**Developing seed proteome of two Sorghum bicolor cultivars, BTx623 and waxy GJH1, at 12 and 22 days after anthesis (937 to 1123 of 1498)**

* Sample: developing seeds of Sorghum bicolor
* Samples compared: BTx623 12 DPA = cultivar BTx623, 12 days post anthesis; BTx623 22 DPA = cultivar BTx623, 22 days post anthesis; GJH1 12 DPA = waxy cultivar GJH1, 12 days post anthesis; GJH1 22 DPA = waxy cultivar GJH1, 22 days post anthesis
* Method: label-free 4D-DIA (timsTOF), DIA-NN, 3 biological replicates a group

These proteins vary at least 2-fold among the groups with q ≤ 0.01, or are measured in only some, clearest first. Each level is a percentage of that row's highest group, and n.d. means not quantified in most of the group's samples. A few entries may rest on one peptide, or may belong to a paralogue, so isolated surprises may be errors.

Gene	Description	BTx623 12 DPA	BTx623 22 DPA	GJH1 12 DPA	GJH1 22 DPA
SORBI_3004G357700	Uncharacterized protein	62	100	62	25
SORBI_3005G127000	Uncharacterized protein	100	95	26	31
S250_18C08.32	Putative photoreceptor-interacting protein	40	66	44	100
SORBI_3001G073400	Uncharacterized protein	100	34	84	24
SORBI_3009G062800	transketolase	74	42	100	77
SORBI_3002G352401	Uncharacterized protein	100	27	49	n.d.
SORBI_3007G117500	MIR domain-containing protein	24	40	100	48
SORBI_3002G138800	Peptidyl-prolyl cis-trans isomerase	100	50	27	72
SORBI_3001G026000	Galactokinase	58	100	44	72
SORBI_3009G105800	FHA domain-containing protein	100	82	57	35
SORBI_3010G277300	Delta(24)-sterol reductase	95	49	100	62
SORBI_3001G508200	Uncharacterized protein	34	66	48	100
SORBI_3003G310600	Mitochondrial glycoprotein	42	85	100	100
SORBI_3002G341500	PPIase cyclophilin-type domain-containing protein	100	37	54	n.d.
SORBI_3001G077400	hydroperoxide dehydratase	100	73	38	59
SR32	Arginine/serine-rich splicing factor SR32 transcript I	74	100	47	94
SORBI_3007G083000	Histone deacetylase interacting domain-containing protein	40	29	100	34
SORBI_3004G352500	V-type proton ATPase subunit F	100	17	30	n.d.
SORBI_3008G035400	Stress-response A/B barrel domain-containing protein	n.d.	n.d.	37	100
SORBI_3006G116000	glycerophosphodiester phosphodiesterase	88	41	100	84
SORBI_3003G425300	Phytochromobilin synthase	34	56	34	100
SORBI_3009G186400	Bifunctional inhibitor/plant lipid transfer protein/seed storage helical domain-containing protein	40	94	58	100
rps14	Small ribosomal subunit protein uS14c	100	49	63	24
CHL		100	82	47	n.d.
SORBI_3010G214900	4-coumarate--CoA ligase	46	50	93	100
SORBI_3006G107900	Uncharacterized protein	41	73	30	100
SORBI_3006G178400	L-ascorbate oxidase	55	74	36	100
SORBI_3003G297400	3-hydroxyisobutyryl-CoA hydrolase	60	46	100	73
SORBI_3001G013500	Uncharacterized protein	47	48	100	82
SORBI_3009G059600	NAB domain-containing protein	93	42	100	68
SORBI_3003G436800	Peroxidase	100	62	36	63
SORBI_3002G084800	Uncharacterized protein	46	49	97	100
SORBI_3009G253800	Peptidase A1 domain-containing protein	65	100	48	91
SORBI_3004G220400	Phenylalanine ammonia-lyase	43	48	90	100
SORBI_3008G113700	Auxin-binding protein 4	32	100	37	73
SORBI_3001G309732	Uncharacterized protein	35	100	n.d.	n.d.
SORBI_3001G019300	Dipeptidylpeptidase IV N-terminal domain-containing protein	44	48	41	100
SORBI_3006G097000	Peptidase A1 domain-containing protein	87	100	n.d.	28
SORBI_3003G013700	Uncharacterized protein	74	36	100	88
SORBI_3009G118600	eRF1/Pelota-like N-terminal domain-containing protein	26	67	n.d.	100
rps2	Small ribosomal subunit protein uS2c	100	55	30	n.d.
SORBI_3007G127100	2-oxoglutarate-dependent dioxygenase DAO	39	46	55	100
SORBI_3004G055200	Phosphoglycerate kinase	47	61	100	95
SORBI_3001G047200	Neprosin PEP catalytic domain-containing protein	47	58	95	100
SORBI_3002G286700	LysM domain-containing protein	37	71	60	100
SORBI_3002G403700	Condensin-1 complex subunit CAP-D2	92	25	100	n.d.
SORBI_3001G282700	CSC1-like protein	100	78	66	46
SORBI_3006G147600	low-specificity L-threonine aldolase	100	86	47	85
SORBI_3009G034700	Aspartic proteinase	100	49	63	91
SORBI_3009G205600	Glycosyltransferase	76	100	34	55
SORBI_3007G185100	peptidylprolyl isomerase	100	70	51	33
SORBI_3001G531300	GH16 domain-containing protein	27	n.d.	100	87
SORBI_3010G248301	Choline monooxygenase, chloroplastic	65	100	n.d.	34
SORBI_3006G021600	TPM domain-containing protein	100	31	38	n.d.
SORBI_3007G134000	14-3-3 domain-containing protein	76	100	34	n.d.
SORBI_3003G088900	Plastocyanin-like domain-containing protein	42	49	37	100
SORBI_3002G121100	Carboxypeptidase	53	46	63	100
SORBI_3005G131100	Uncharacterized protein	100	39	33	n.d.
SORBI_3003G029800	RNA-dependent RNA polymerase	100	78	31	41
SORBI_3001G405500	pyruvate decarboxylase	64	100	48	75
SORBI_3009G239500	CTP synthase	62	42	67	100
SORBI_3009G239400	Bifunctional inhibitor/plant lipid transfer protein/seed storage helical domain-containing protein	29	n.d.	100	49
SORBI_3001G041800	Mg-protoporphyrin IX chelatase	100	41	87	43
SORBI_3009G087000	DNA replication licensing factor MCM6	95	59	100	45
SORBI_3010G258500	Prephenate/arogenate dehydrogenase domain-containing protein	75	45	100	60
SORBI_3010G228700	Uncharacterized protein	75	88	29	100
SORBI_3007G191800	TOG domain-containing protein	100	56	84	41
SORBI_3003G100000	Beta-glucosidase	47	60	79	100
SORBI_3001G111500	Phytochrome	83	44	71	100
SORBI_3003G332401	ADP-ribosylation factor	96	100	29	n.d.
SORBI_3005G164700	H/ACA ribonucleoprotein complex subunit	88	100	44	44
SORBI_3001G012400	Glycosyltransferase	100	36	94	35
SORBI_3005G033200	R3H-associated N-terminal domain-containing protein	65	100	68	38
SORBI_3001G528100	Peroxidase	100	34	46	39
SORBI_3006G106000	Ran guanine nucleotide release factor	46	57	100	73
SORBI_3004G221600	Uncharacterized protein	27	n.d.	100	n.d.
SORBI_3009G192100	Uncharacterized protein	34	100	32	49
SORBI_3003G416500	C2 domain-containing protein	74	100	28	67
SORBI_3003G153500	Alpha-L-fucosidase 2	48	92	51	100
SORBI_3001G498200	YTH domain-containing family protein	41	68	93	100
SORBI_3001G524900	Large ribosomal subunit protein uL5c	100	42	35	30
SORBI_3001G209300	Secretory protein	57	35	93	100
SORBI_3003G108700	RRM domain-containing protein	100	78	77	31
SORBI_3001G527900	NAC-A/B domain-containing protein	75	30	100	58
SORBI_3007G226800	Glutamate/malate translocator	64	45	100	86
SORBI_3003G078400	Peptidase A1 domain-containing protein	100	41	63	65
SORBI_3008G179500	HMA domain-containing protein	44	100	92	93
SORBI_3007G169200	EF-hand domain-containing protein	35	67	61	100
SORBI_3004G249800	Cyanobacterial aminoacyl-tRNA synthetase CAAD domain-containing protein	100	46	42	n.d.
SORBI_3010G179700	3-hydroxyisobutyryl-CoA hydrolase	48	60	80	100
SORBI_3009G191200	40S ribosomal protein S15	79	100	51	39
SORBI_3003G101200	Histone deacetylase interacting domain-containing protein	64	37	100	96
SORBI_3002G242000	Photosystem I reaction center subunit V, chloroplastic	100	46	51	n.d.
SORBI_3006G215400	non-specific serine/threonine protein kinase	100	n.d.	26	n.d.
SORBI_3003G338700	Non-specific lipid-transfer protein	50	48	100	83
SORBI_3004G197100	Glycine-rich protein	n.d.	39	n.d.	100
SORBI_3004G079000	Alpha-L-arabinofuranosidase B arabinose-binding domain-containing protein	46	47	56	100
SORBI_3003G183700	DNA replication licensing factor MCM4	97	61	100	48
SORBI_3002G010200	C2 domain-containing protein	58	100	36	32
SORBI_3004G266400	monodehydroascorbate reductase (NADH)	47	53	74	100
SORBI_3010G272800	AAA+ ATPase domain-containing protein	100	54	60	44
SORBI_3007G046200	Paf1 complex protein	100	94	61	44
SORBI_3002G309100	Uncharacterized protein	31	39	64	100
SORBI_3003G105600	NAC domain-containing protein	33	100	n.d.	96
SORBI_3001G382100	Photosystem II repair protein PSB27-H1, chloroplastic	100	44	73	n.d.
SORBI_3003G272500	Ribosomal eL28/Mak16 domain-containing protein	54	44	100	67
SORBI_3001G209200	Basic secretory protease	100	79	43	87
SORBI_3003G393900	Fructose-bisphosphate aldolase	48	69	87	100
SORBI_3004G295400	acetylglutamate kinase	30	30	100	55
SORBI_3001G402300	RRM domain-containing protein	92	100	47	51
SORBI_3001G277800	Uncharacterized protein	39	79	39	100
SORBI_3009G115200	Late embryogenesis abundant protein LEA-2 subgroup domain-containing protein	n.d.	100	n.d.	45
SORBI_3002G216400	Flavonoid 3'-monooxygenase	n.d.	47	n.d.	100
SORBI_3002G297200	BED-type domain-containing protein	72	100	28	n.d.
SORBI_3005G228900	glucan endo-1,3-beta-D-glucosidase	48	40	46	100
SORBI_3007G097700	GTD-binding domain-containing protein	41	56	61	100
SORBI_3010G054600	Ribonucleoside-diphosphate reductase	100	54	89	48
SORBI_3001G389800	non-reducing end alpha-L-arabinofuranosidase	58	42	73	100
SORBI_3001G488200	alanine--glyoxylate transaminase	46	93	67	100
SORBI_3002G393700	Synaptotagmin-5	41	52	45	100
SORBI_3001G478100	Peptidase A1 domain-containing protein	100	46	100	64
SORBI_3001G063800	MD-2-related lipid-recognition domain-containing protein	38	58	61	100
SORBI_3001G042500	Hexosyltransferase	48	59	46	100
SORBI_3005G058400	Uncharacterized protein	100	63	66	40
SORBI_3001G172800	RRM domain-containing protein	100	88	56	47
SORBI_3003G197200	Fe2OG dioxygenase domain-containing protein	100	41	58	33
SORBI_3002G051300	Flavin-containing monooxygenase	39	71	n.d.	100
SORBI_3005G134100	Rubredoxin-like domain-containing protein	81	100	44	58
SORBI_3004G266000	UspA domain-containing protein	46	100	43	72
SORBI_3002G422500	Uncharacterized protein	76	32	51	100
SORBI_3002G268200	alpha-L-fucosidase	69	100	44	51
SORBI_3003G241300	NmrA-like domain-containing protein	100	45	64	57
SORBI_3001G462500	Metal transporter Nramp2	41	45	43	100
SORBI_3001G488000	Uncharacterized protein	33	42	100	46
SORBI_3002G058000	Thioredoxin	100	33	31	n.d.
SORBI_3002G401000	Uncharacterized protein	100	47	61	43
SORBI_3010G116900	Glycosyltransferase	63	62	46	100
SORBI_3006G177000	Cytochrome P450	100	34	67	59
SORBI_3010G149300	E2 ubiquitin-conjugating enzyme	75	100	63	34
SORBI_3009G066200	Cell wall hydroxyproline-rich glycoprotein	61	100	44	66
SORBI_3004G357600	Sucrose synthase	40	33	60	100
SORBI_3006G097100	Peptidase A1 domain-containing protein	n.d.	39	87	100
SORBI_3002G280200	SKP1-like protein	100	55	78	48
SORBI_3004G151200	NTF2 domain-containing protein	100	70	66	48
SORBI_3002G073700	Methyltransferase	100	80	67	47
SORBI_3002G407700	Ketoreductase domain-containing protein	100	36	n.d.	n.d.
SORBI_3004G265000	Formate dehydrogenase, mitochondrial	40	74	n.d.	100
SORBI_3007G213400	Uncharacterized protein	39	48	100	62
SORBI_3003G128700	Flavin-containing monooxygenase	100	36	57	n.d.
SORBI_3001G313700	Uncharacterized protein	100	62	35	56
SORBI_3002G299900	Uncharacterized protein	100	63	88	34
SORBI_3006G199000	Bet v I/Major latex protein domain-containing protein	82	100	n.d.	32
SORBI_3008G030000	Elongation factor P	94	47	100	64
SORBI_3004G064000	aldehyde oxygenase (deformylating)	100	72	58	37
SORBI_3002G007100	Eukaryotic translation initiation factor 5A	96	100	51	49
SORBI_3008G012400	2-isopropylmalate synthase	42	79	62	100
rps3	Small ribosomal subunit protein uS3c	100	47	41	n.d.
SORBI_3004G105100	Peroxidase	100	63	81	43
SORBI_3009G027800	Phosphoinositide phospholipase C	35	n.d.	68	100
SORBI_3005G211200	TMEM205-like domain-containing protein	50	43	88	100
SORBI_3006G008200	Phosphomannomutase	32	30	79	100
SORBI_3001G440200	Senescence domain-containing protein	41	85	86	100
SORBI_3003G349000	RuvB-like helicase	97	100	57	43
SORBI_3001G052300	Uncharacterized protein	54	87	47	100
SORBI_3006G185800	Subtilisin-like protease	100	44	38	56
SORBI_3001G155500	pyruvate dehydrogenase (acetyl-transferring)	81	52	100	33
SORBI_3010G143100	Secreted protein	100	42	n.d.	n.d.
SORBI_3003G359900	C2 domain-containing protein	96	100	48	43
SORBI_3009G100800	Ataxin-2 C-terminal domain-containing protein	48	55	100	88
SORBI_3001G314200	Cyanobacterial aminoacyl-tRNA synthetase CAAD domain-containing protein	100	43	68	39
SORBI_3007G155900	BZIP domain-containing protein	35	66	93	100
SORBI_3003G221700	PsbP C-terminal domain-containing protein	100	59	36	47
SORBI_3002G256000	Enoyl reductase (ER) domain-containing protein	100	37	53	50
SORBI_3003G393200	Hydroxyproline O-arabinosyltransferase-like domain-containing protein	75	35	100	94
SORBI_3001G151400	Nicotianamine synthase	100	67	44	41
SORBI_3001G511400	Protein BZR1 homolog	100	74	74	32
SORBI_3002G249800	Uncharacterized protein	57	42	100	51
RSZ21	Arginine/serine-rich splicing factor RSZ21 transcript I	100	97	45	56
SORBI_3001G442900	Hikeshi-like domain-containing protein	44	100	58	81
SORBI_3006G244400	Aspergillus nuclease S1	58	34	44	100
SORBI_3006G198800	Bet v I/Major latex protein domain-containing protein	100	94	50	46
SORBI_3006G141700	Glutaredoxin domain-containing protein	47	89	64	100
SORBI_3003G342000	Uncharacterized protein	45	100	66	95
SORBI_3006G024000	Glycosyltransferase	48	73	100	96
SORBI_3010G279000	Clathrin light chain	100	72	71	47
SORBI_3007G063300	NAD-dependent epimerase/dehydratase domain-containing protein	47	61	63	100
SORBI_3001G071800	Glucose-6-phosphate isomerase	44	72	76	100